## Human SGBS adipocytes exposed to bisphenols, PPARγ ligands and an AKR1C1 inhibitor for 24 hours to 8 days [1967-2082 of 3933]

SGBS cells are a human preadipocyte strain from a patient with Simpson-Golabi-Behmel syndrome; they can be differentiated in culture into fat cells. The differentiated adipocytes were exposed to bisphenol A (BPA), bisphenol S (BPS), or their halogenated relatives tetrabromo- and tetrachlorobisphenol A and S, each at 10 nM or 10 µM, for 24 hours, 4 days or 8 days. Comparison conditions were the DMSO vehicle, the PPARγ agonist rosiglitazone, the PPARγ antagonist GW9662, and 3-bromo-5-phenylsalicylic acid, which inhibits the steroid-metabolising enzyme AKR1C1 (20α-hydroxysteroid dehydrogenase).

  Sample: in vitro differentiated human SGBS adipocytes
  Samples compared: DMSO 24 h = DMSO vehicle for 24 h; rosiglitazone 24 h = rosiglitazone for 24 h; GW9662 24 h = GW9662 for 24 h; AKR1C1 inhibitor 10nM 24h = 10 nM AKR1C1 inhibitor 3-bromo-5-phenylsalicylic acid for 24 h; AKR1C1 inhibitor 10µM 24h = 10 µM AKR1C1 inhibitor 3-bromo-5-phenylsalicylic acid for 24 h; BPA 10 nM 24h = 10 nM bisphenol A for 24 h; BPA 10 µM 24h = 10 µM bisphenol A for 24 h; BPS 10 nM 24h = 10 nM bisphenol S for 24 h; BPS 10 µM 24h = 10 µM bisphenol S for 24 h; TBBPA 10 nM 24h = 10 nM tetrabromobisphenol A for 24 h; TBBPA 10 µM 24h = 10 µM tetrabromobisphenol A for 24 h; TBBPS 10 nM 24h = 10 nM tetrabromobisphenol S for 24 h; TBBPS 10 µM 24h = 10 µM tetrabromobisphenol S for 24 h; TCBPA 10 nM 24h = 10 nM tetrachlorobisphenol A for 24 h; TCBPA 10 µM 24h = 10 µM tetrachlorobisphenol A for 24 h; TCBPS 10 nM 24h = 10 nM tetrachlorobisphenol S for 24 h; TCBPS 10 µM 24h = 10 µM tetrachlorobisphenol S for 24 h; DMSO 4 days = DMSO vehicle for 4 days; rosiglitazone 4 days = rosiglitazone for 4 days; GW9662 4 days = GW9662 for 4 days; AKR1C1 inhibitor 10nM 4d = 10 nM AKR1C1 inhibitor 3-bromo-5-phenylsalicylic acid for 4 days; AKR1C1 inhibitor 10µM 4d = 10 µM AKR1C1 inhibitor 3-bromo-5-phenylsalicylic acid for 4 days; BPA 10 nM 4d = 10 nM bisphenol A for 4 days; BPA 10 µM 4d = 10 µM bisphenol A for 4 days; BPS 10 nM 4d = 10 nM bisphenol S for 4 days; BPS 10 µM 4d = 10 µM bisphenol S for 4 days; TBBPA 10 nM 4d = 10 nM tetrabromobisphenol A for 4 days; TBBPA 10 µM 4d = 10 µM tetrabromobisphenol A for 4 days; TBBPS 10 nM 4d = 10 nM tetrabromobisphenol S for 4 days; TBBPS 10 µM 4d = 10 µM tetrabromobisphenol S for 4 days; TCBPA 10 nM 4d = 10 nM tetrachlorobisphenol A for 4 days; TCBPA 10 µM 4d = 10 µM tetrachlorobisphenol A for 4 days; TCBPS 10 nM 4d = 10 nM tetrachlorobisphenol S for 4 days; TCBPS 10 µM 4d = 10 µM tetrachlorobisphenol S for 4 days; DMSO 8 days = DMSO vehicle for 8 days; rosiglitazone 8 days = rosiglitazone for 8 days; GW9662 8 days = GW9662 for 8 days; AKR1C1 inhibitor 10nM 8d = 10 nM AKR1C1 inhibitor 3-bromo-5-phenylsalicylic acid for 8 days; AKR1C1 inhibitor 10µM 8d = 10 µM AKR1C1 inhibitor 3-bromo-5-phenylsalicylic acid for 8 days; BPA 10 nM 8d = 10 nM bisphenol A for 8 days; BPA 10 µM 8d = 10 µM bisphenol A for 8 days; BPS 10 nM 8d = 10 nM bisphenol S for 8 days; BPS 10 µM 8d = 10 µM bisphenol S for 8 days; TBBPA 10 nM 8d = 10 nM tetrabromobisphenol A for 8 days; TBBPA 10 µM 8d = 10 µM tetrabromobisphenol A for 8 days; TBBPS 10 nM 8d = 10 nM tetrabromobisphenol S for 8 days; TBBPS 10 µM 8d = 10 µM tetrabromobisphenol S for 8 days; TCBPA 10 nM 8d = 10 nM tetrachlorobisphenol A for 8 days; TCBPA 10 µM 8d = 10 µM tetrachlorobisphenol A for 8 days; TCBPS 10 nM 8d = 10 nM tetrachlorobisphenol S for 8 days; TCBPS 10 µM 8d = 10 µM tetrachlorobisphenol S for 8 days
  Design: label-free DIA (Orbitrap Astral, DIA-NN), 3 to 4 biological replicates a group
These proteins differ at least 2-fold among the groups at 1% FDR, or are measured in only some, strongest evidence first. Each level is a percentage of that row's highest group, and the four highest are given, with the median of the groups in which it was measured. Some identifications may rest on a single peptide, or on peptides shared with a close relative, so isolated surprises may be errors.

  EIF1: rosiglitazone 24 h (100), DMSO 24 h (98), GW9662 24 h (83), rosiglitazone 8 days (77), median of 51 (53)
  MRPS5: rosiglitazone 8 days (100), DMSO 24 h (93), rosiglitazone 4 days (92), rosiglitazone 24 h (92), median of 51 (75)
  SLC7A1: TBBPA 10 µM 8d (100), TBBPA 10 µM 24h (79), TCBPA 10 nM 24h (75), TBBPA 10 nM 24h (65), median of 51 (44)
  PNP: TBBPA 10 µM 8d (100), TCBPA 10 µM 8d (86), TCBPA 10 µM 4d (78), TBBPA 10 µM 4d (77), median of 51 (62)
  ETFRF1: TBBPS 10 µM 8d (100), TCBPS 10 µM 8d (99), TBBPA 10 µM 8d (96), AKR1C1 inhibitor 10µM 8d (96), median of 51 (60)
  RRP8: BPS 10 µM 24h (100), TCBPS 10 nM 24h (97), GW9662 24 h (94), TBBPS 10 µM 24h (93), median of 51 (69)
  HMGN2: TBBPS 10 µM 24h (100), BPA 10 nM 24h (78), AKR1C1 inhibitor 10µM 24h (71), BPA 10 µM 24h (69), median of 43 (27)
  AXL: TCBPA 10 nM 24h (100), TBBPA 10 µM 4d (100), TCBPA 10 µM 4d (94), AKR1C1 inhibitor 10nM 24h (94), median of 51 (67)
  CRADD: TBBPS 10 µM 8d (100), TCBPS 10 µM 8d (95), BPS 10 µM 8d (95), rosiglitazone 8 days (95), median of 51 (82)
  NUDT7: rosiglitazone 8 days (100), TCBPS 10 µM 8d (84), AKR1C1 inhibitor 10µM 8d (81), TCBPA 10 nM 8d (80), median of 51 (60)
  ZNF512: DMSO 24 h (100), TBBPA 10 µM 4d (91), GW9662 24 h (84), TBBPA 10 µM 24h (79), median of 51 (60)
  AP3S2: TCBPS 10 µM 8d (100), rosiglitazone 8 days (99), TBBPS 10 µM 8d (95), TCBPS 10 µM 4d (90), median of 51 (61)
  LRCH4: DMSO 24 h (100), rosiglitazone 24 h (94), GW9662 24 h (91), TCBPS 10 µM 24h (81), median of 51 (65)
  PPP1R13L: AKR1C1 inhibitor 10nM 4d (100), DMSO 24 h (96), AKR1C1 inhibitor 10nM 8d (93), AKR1C1 inhibitor 10nM 24h (91), median of 51 (74)
  DDX60: TCBPA 10 µM 8d (100), TBBPA 10 µM 8d (88), TBBPA 10 µM 4d (66), BPS 10 nM 8d (64), median of 50 (40)
  CD302: DMSO 24 h (100), rosiglitazone 24 h (99), rosiglitazone 8 days (98), GW9662 24 h (93), median of 51 (49)
  ANKRD46: TBBPA 10 µM 8d (100), TBBPS 10 µM 8d (93), TCBPA 10 µM 4d (89), rosiglitazone 8 days (85), median of 51 (50)
  CD109: AKR1C1 inhibitor 10nM 24h (100), AKR1C1 inhibitor 10µM 24h (95), DMSO 24 h (81), GW9662 24 h (78), median of 51 (62)
  MBNL2: TBBPA 10 µM 8d (100), TBBPA 10 µM 24h (93), TCBPA 10 µM 8d (85), rosiglitazone 8 days (85), median of 51 (41)
  FNDC3B: TBBPA 10 µM 8d (100), TCBPA 10 µM 8d (87), TCBPA 10 nM 24h (85), DMSO 8 days (81), median of 51 (71)
  SDHAF4: rosiglitazone 24 h (100), DMSO 24 h (80), GW9662 24 h (69), rosiglitazone 8 days (56), median of 51 (30)
  SMTN: BPS 10 nM 24h (100), AKR1C1 inhibitor 10nM 24h (97), TCBPA 10 µM 24h (94), TCBPA 10 nM 24h (92), median of 51 (71)
  SLC25A20: rosiglitazone 8 days (100), TCBPS 10 µM 8d (90), TBBPS 10 µM 8d (87), AKR1C1 inhibitor 10µM 8d (79), median of 51 (58)
  HDAC1: TBBPS 10 µM 24h (100), BPS 10 µM 24h (98), BPA 10 nM 24h (96), GW9662 24 h (95), median of 51 (72)
  POLDIP2: rosiglitazone 8 days (100), TBBPS 10 µM 8d (90), rosiglitazone 4 days (89), TCBPS 10 µM 8d (88), median of 51 (77)
  MRPL51: rosiglitazone 4 days (100), GW9662 4 days (90), DMSO 4 days (88), TCBPA 10 µM 4d (87), median of 51 (75)
  SNRNP40: DMSO 24 h (100), TCBPS 10 nM 24h (89), GW9662 24 h (86), rosiglitazone 24 h (85), median of 51 (57)
  LGALS3: BPA 10 µM 4d (100), TBBPA 10 nM 4d (93), TCBPS 10 nM 4d (92), BPS 10 nM 4d (91), median of 51 (64)
  CYB561A3: TCBPS 10 µM 8d (100), TBBPS 10 µM 4d (100), AKR1C1 inhibitor 10µM 8d (93), TCBPS 10 nM 4d (91), median of 51 (67)
  ARMCX3: TBBPA 10 µM 8d (100), TCBPA 10 µM 8d (83), BPA 10 µM 8d (70), TBBPA 10 µM 4d (67), median of 51 (60)
  PNPO: TBBPS 10 µM 24h (100), TBBPS 10 µM 4d (100), TCBPS 10 µM 24h (98), BPA 10 µM 24h (97), median of 51 (73)
  NIT1: TCBPS 10 µM 8d (100), TBBPA 10 µM 24h (95), TCBPA 10 nM 24h (93), TBBPS 10 µM 8d (91), median of 51 (62)
  YJU2: rosiglitazone 24 h (100), rosiglitazone 4 days (88), TCBPS 10 µM 24h (87), TCBPA 10 µM 24h (86), median of 51 (66)
  CYP2J2: BPA 10 nM 24h (100), BPA 10 µM 24h (38), TBBPA 10 nM 24h (21), TCBPA 10 nM 24h (17), median of 15 (10)
  LAMP1: TBBPA 10 µM 8d (100), TCBPA 10 µM 8d (75), BPA 10 µM 8d (72), TCBPS 10 nM 8d (69), median of 51 (61)
  DFFA: TBBPA 10 µM 4d (100), BPS 10 µM 4d (99), TCBPA 10 nM 4d (97), TBBPA 10 nM 4d (95), median of 51 (61)
  GPSM1: TBBPA 10 µM 8d (100), TCBPA 10 µM 4d (97), TCBPA 10 µM 8d (93), TBBPA 10 µM 24h (93), median of 51 (75)
  TMEM208: rosiglitazone 8 days (100), TBBPA 10 µM 8d (93), TBBPS 10 µM 24h (77), rosiglitazone 24 h (74), median of 51 (54)
  GFPT2: TBBPA 10 µM 8d (100), TCBPA 10 µM 8d (86), AKR1C1 inhibitor 10nM 24h (73), TCBPA 10 µM 24h (71), median of 51 (56)
  SULT1A3/SULT1A4: TCBPS 10 nM 8d (100), TCBPA 10 nM 8d (92), TBBPA 10 nM 8d (88), BPS 10 nM 8d (87), median of 51 (67)
  GNAI1: TBBPS 10 nM 8d (100), GW9662 8 days (100), BPS 10 nM 8d (96), TBBPA 10 µM 8d (94), median of 51 (75)
  RAB23: TBBPA 10 µM 8d (100), TCBPA 10 µM 4d (77), AKR1C1 inhibitor 10µM 24h (75), DMSO 8 days (75), median of 51 (67)
  LSM7: TBBPS 10 µM 4d (100), AKR1C1 inhibitor 10µM 24h (88), TCBPS 10 µM 24h (82), TBBPA 10 µM 4d (81), median of 51 (66)
  TMEM38A: DMSO 8 days (100), TBBPS 10 nM 8d (98), BPA 10 nM 8d (93), BPA 10 µM 8d (92), median of 51 (57)
  TMED10: TBBPA 10 µM 8d (100), TBBPA 10 µM 4d (72), TCBPA 10 µM 8d (69), TCBPA 10 µM 4d (66), median of 51 (55)
  YBEY: TCBPS 10 µM 8d (100), BPS 10 µM 8d (95), rosiglitazone 4 days (90), TBBPS 10 µM 8d (90), median of 51 (67)
  RNF14: TCBPA 10 nM 8d (100), TCBPS 10 nM 8d (99), BPS 10 µM 8d (94), BPA 10 nM 8d (94), median of 51 (76)
  MBTPS2: DMSO 24 h (100), rosiglitazone 24 h (81), GW9662 24 h (74), TBBPA 10 µM 24h (69), median of 51 (50)
  MACROH2A2: TBBPA 10 µM 8d (100), AKR1C1 inhibitor 10nM 24h (38), BPS 10 nM 8d (37), AKR1C1 inhibitor 10µM 24h (34), median of 51 (20)
  PLA2G12A: BPA 10 nM 24h (100), TCBPA 10 nM 24h (95), AKR1C1 inhibitor 10nM 24h (91), TCBPS 10 µM 24h (90), median of 51 (56)
  MFAP3: GW9662 24 h (100), rosiglitazone 24 h (95), rosiglitazone 4 days (87), DMSO 24 h (82), median of 51 (56)
  MT-CO1: DMSO 24 h (100), rosiglitazone 24 h (96), GW9662 24 h (92), AKR1C1 inhibitor 10nM 8d (66), median of 51 (46)
  SMARCB1: rosiglitazone 24 h (100), DMSO 24 h (93), GW9662 24 h (83), rosiglitazone 8 days (78), median of 51 (57)
  RIOX1: TCBPA 10 µM 8d (100), TBBPA 10 µM 8d (95), TBBPA 10 µM 4d (75), TCBPA 10 µM 4d (75), median of 51 (53)
  RCN3: TBBPA 10 µM 8d (100), BPA 10 nM 24h (86), TCBPA 10 nM 4d (80), BPA 10 nM 4d (72), median of 51 (42)
  DMPK: TCBPS 10 nM 8d (100), TBBPS 10 nM 8d (98), BPA 10 nM 8d (96), DMSO 8 days (95), median of 51 (73)
  CDH11: GW9662 4 days (100), BPA 10 nM 8d (98), BPA 10 nM 4d (92), GW9662 8 days (91), median of 51 (68)
  SDF2L1: DMSO 24 h (100), TCBPA 10 nM 24h (95), TBBPA 10 nM 24h (93), BPA 10 µM 24h (90), median of 51 (69)
  TMEM263: AKR1C1 inhibitor 10nM 24h (100), TBBPA 10 nM 8d (95), BPA 10 nM 8d (92), BPA 10 µM 8d (89), median of 51 (57)
  FUT8: DMSO 4 days (100), BPA 10 µM 8d (96), BPA 10 nM 8d (95), TCBPS 10 nM 8d (94), median of 51 (79)
  NHERF2: DMSO 24 h (100), rosiglitazone 24 h (96), GW9662 24 h (94), TCBPA 10 µM 24h (89), median of 51 (80)
  CEMIP: GW9662 8 days (100), GW9662 4 days (94), AKR1C1 inhibitor 10nM 8d (81), BPA 10 nM 8d (77), median of 51 (55)
  PSMB9: TBBPA 10 µM 8d (100), TCBPA 10 µM 8d (60), BPA 10 nM 8d (51), AKR1C1 inhibitor 10nM 24h (48), median of 51 (33)
  H2AX: TBBPA 10 µM 8d (100), AKR1C1 inhibitor 10nM 24h (50), BPS 10 nM 8d (50), AKR1C1 inhibitor 10nM 8d (48), median of 51 (29)
  DDX27: AKR1C1 inhibitor 10nM 24h (100), AKR1C1 inhibitor 10µM 24h (98), TBBPA 10 µM 8d (67), DMSO 24 h (63), median of 51 (47)
  RILPL2: TCBPA 10 µM 8d (100), TCBPA 10 µM 4d (86), TBBPA 10 µM 4d (78), TBBPA 10 µM 8d (68), median of 49 (37)
  RIT1: TBBPA 10 µM 8d (100), TCBPA 10 µM 8d (39), TCBPA 10 nM 24h (36), TCBPA 10 µM 4d (30), median of 50 (19)
  SYNJ1: rosiglitazone 8 days (100), TCBPS 10 µM 8d (80), TBBPS 10 µM 8d (77), rosiglitazone 4 days (74), median of 51 (61)
  ENDOD1: TBBPA 10 µM 8d (100), TCBPA 10 µM 8d (70), TBBPA 10 µM 4d (68), TCBPA 10 µM 4d (66), median of 51 (51)
  AKAP8: rosiglitazone 24 h (100), DMSO 24 h (99), BPS 10 µM 24h (92), TCBPS 10 µM 24h (91), median of 51 (75)
  PPIA: TCBPS 10 µM 4d (100), TBBPS 10 µM 8d (96), TCBPS 10 nM 24h (95), TBBPS 10 µM 4d (95), median of 51 (73)
  CANT1: TCBPA 10 µM 8d (100), TBBPA 10 µM 8d (93), TBBPA 10 µM 4d (86), TCBPA 10 µM 4d (78), median of 51 (52)
  SLC35E2B: TBBPA 10 µM 24h (100), GW9662 8 days (94), BPS 10 nM 8d (92), DMSO 8 days (92), median of 51 (76)
  RIOK3: TCBPA 10 µM 8d (100), TBBPA 10 µM 4d (94), TBBPA 10 µM 8d (89), TCBPA 10 µM 4d (88), median of 51 (59)
  NOCT: rosiglitazone 8 days (100), rosiglitazone 4 days (87), rosiglitazone 24 h (80), TCBPS 10 nM 24h (74), median of 51 (55)
  PRKX: BPS 10 µM 8d (100), TCBPS 10 nM 8d (96), TCBPS 10 µM 8d (96), AKR1C1 inhibitor 10nM 8d (94), median of 51 (75)
  MRPS24: rosiglitazone 8 days (100), DMSO 24 h (92), GW9662 8 days (90), GW9662 24 h (89), median of 51 (74)
  NUS1: TCBPS 10 µM 24h (100), rosiglitazone 24 h (98), rosiglitazone 8 days (92), rosiglitazone 4 days (92), median of 51 (61)
  COQ10B: GW9662 8 days (100), BPA 10 µM 8d (88), TCBPS 10 nM 8d (86), TBBPS 10 nM 8d (85), median of 51 (47)
  UBL5: BPS 10 nM 4d (100), TBBPS 10 nM 4d (98), TCBPS 10 nM 4d (96), TBBPA 10 nM 4d (95), median of 51 (80)
  GGA2: rosiglitazone 24 h (100), rosiglitazone 8 days (99), rosiglitazone 4 days (98), TCBPA 10 µM 8d (80), median of 51 (59)
  RNF13: rosiglitazone 24 h (100), TCBPS 10 nM 24h (96), BPS 10 µM 24h (91), TCBPA 10 nM 24h (90), median of 51 (66)
  RPS6KA4: DMSO 24 h (100), rosiglitazone 24 h (99), TBBPA 10 nM 24h (93), TCBPS 10 nM 24h (90), median of 51 (77)
  HLTF: TBBPS 10 µM 4d (100), TBBPS 10 µM 8d (97), rosiglitazone 24 h (88), rosiglitazone 4 days (88), median of 51 (57)
  ADGRL1: AKR1C1 inhibitor 10nM 8d (100), TCBPS 10 nM 4d (91), TCBPA 10 nM 8d (87), AKR1C1 inhibitor 10µM 8d (86), median of 48 (66)
  CLIP4: TCBPA 10 nM 8d (100), TBBPA 10 nM 8d (94), BPA 10 µM 24h (92), AKR1C1 inhibitor 10nM 8d (90), median of 51 (72)
  RRP15: AKR1C1 inhibitor 10µM 24h (100), AKR1C1 inhibitor 10nM 24h (86), TCBPS 10 nM 24h (61), TCBPS 10 µM 24h (61), median of 51 (43)
  FRY: TBBPA 10 µM 8d (100), AKR1C1 inhibitor 10nM 8d (99), BPA 10 µM 8d (85), BPA 10 nM 8d (84), median of 51 (53)
  GOLT1B: TBBPA 10 µM 8d (100), TCBPA 10 µM 8d (65), BPA 10 µM 8d (55), AKR1C1 inhibitor 10nM 8d (53), median of 51 (36)
  GRPEL2: TBBPA 10 µM 8d (100), TBBPA 10 µM 4d (96), TCBPA 10 µM 8d (96), rosiglitazone 8 days (95), median of 51 (54)
  FXYD1: GW9662 24 h (100), rosiglitazone 24 h (99), DMSO 8 days (94), DMSO 24 h (87), median of 51 (59)
  CTBS: TBBPA 10 µM 8d (100), TBBPA 10 µM 4d (77), GW9662 24 h (76), TCBPA 10 µM 8d (71), median of 51 (61)
  SNUPN: GW9662 4 days (100), GW9662 8 days (96), DMSO 8 days (96), TCBPA 10 nM 4d (87), median of 51 (75)
  DNAJC15: TCBPA 10 µM 8d (100), rosiglitazone 24 h (91), TBBPA 10 µM 8d (80), GW9662 24 h (77), median of 51 (45)
  RPUSD3: TCBPA 10 µM 4d (100), AKR1C1 inhibitor 10µM 8d (100), TBBPA 10 µM 4d (99), AKR1C1 inhibitor 10nM 8d (99), median of 51 (87)
  STMN1: DMSO 24 h (100), AKR1C1 inhibitor 10µM 24h (95), TCBPA 10 nM 24h (91), AKR1C1 inhibitor 10nM 24h (90), median of 51 (52)
  COA6: TBBPS 10 µM 4d (100), rosiglitazone 8 days (96), TBBPS 10 µM 8d (89), TCBPS 10 µM 4d (87), median of 51 (68)
  VAT1L: TCBPS 10 µM 24h (100), DMSO 24 h (99), TCBPA 10 nM 24h (94), TBBPA 10 µM 24h (89), median of 51 (70)
  NKAP: DMSO 24 h (100), TBBPA 10 µM 8d (88), rosiglitazone 24 h (88), TBBPA 10 µM 24h (86), median of 51 (51)
  MT-CYB: AKR1C1 inhibitor 10µM 8d (100), TCBPS 10 µM 8d (98), TBBPA 10 µM 8d (98), BPS 10 µM 8d (90), median of 51 (72)
  SLC38A1: TBBPA 10 µM 24h (100), TBBPA 10 nM 24h (96), AKR1C1 inhibitor 10nM 24h (94), TBBPA 10 µM 8d (91), median of 51 (51)
  GEM: TBBPA 10 µM 8d (100), AKR1C1 inhibitor 10nM 4d (33), TBBPS 10 nM 24h (30), GW9662 24 h (29), median of 46 (18)
  KLF13: TBBPA 10 nM 4d (100), DMSO 4 days (99), BPA 10 nM 4d (98), TCBPA 10 µM 24h (93), median of 51 (73)
  ACAD8: TBBPS 10 µM 8d (100), rosiglitazone 8 days (96), TCBPS 10 µM 8d (89), TBBPS 10 µM 4d (82), median of 51 (57)
  GNA12: AKR1C1 inhibitor 10nM 8d (100), BPA 10 µM 8d (97), AKR1C1 inhibitor 10µM 8d (95), GW9662 4 days (92), median of 51 (75)
  TGFBR3: BPA 10 nM 8d (100), AKR1C1 inhibitor 10nM 8d (97), GW9662 8 days (89), BPS 10 nM 8d (88), median of 51 (70)
  MME: TBBPA 10 µM 8d (100), AKR1C1 inhibitor 10µM 24h (76), AKR1C1 inhibitor 10nM 24h (76), TBBPS 10 nM 24h (72), median of 51 (56)
  YRDC: TBBPA 10 µM 8d (100), TCBPA 10 µM 8d (88), TBBPA 10 µM 4d (86), TCBPA 10 µM 4d (69), median of 51 (55)
  ADAMTSL4: BPS 10 nM 8d (100), AKR1C1 inhibitor 10nM 8d (100), TCBPS 10 nM 8d (99), TBBPS 10 nM 8d (99), median of 51 (81)
  SLC29A4: BPA 10 µM 24h (100), TBBPA 10 nM 24h (83), TBBPS 10 nM 24h (82), BPA 10 nM 24h (79), median of 51 (54)
  UBE2E3: DMSO 24 h (100), rosiglitazone 24 h (36), GW9662 24 h (34), DMSO 8 days (22), median of 39 (10)
  PFDN2: BPS 10 µM 24h (100), TCBPS 10 nM 24h (90), TBBPS 10 µM 24h (89), TCBPS 10 µM 24h (88), median of 51 (58)
  TYMP: TBBPA 10 µM 4d (100), TCBPA 10 µM 8d (92), TBBPA 10 µM 8d (90), TCBPA 10 µM 4d (85), median of 51 (67)
  HSD17B7: rosiglitazone 8 days (100), TBBPS 10 µM 8d (93), rosiglitazone 4 days (84), TCBPS 10 µM 8d (84), median of 51 (67)
  PNPLA3: rosiglitazone 8 days (100), TBBPS 10 nM 8d (83), BPA 10 µM 8d (81), TCBPS 10 nM 8d (81), median of 50 (65)
  BCL9L: DMSO 24 h (100), TCBPA 10 µM 24h (100), GW9662 24 h (87), AKR1C1 inhibitor 10nM 24h (86), median of 51 (61)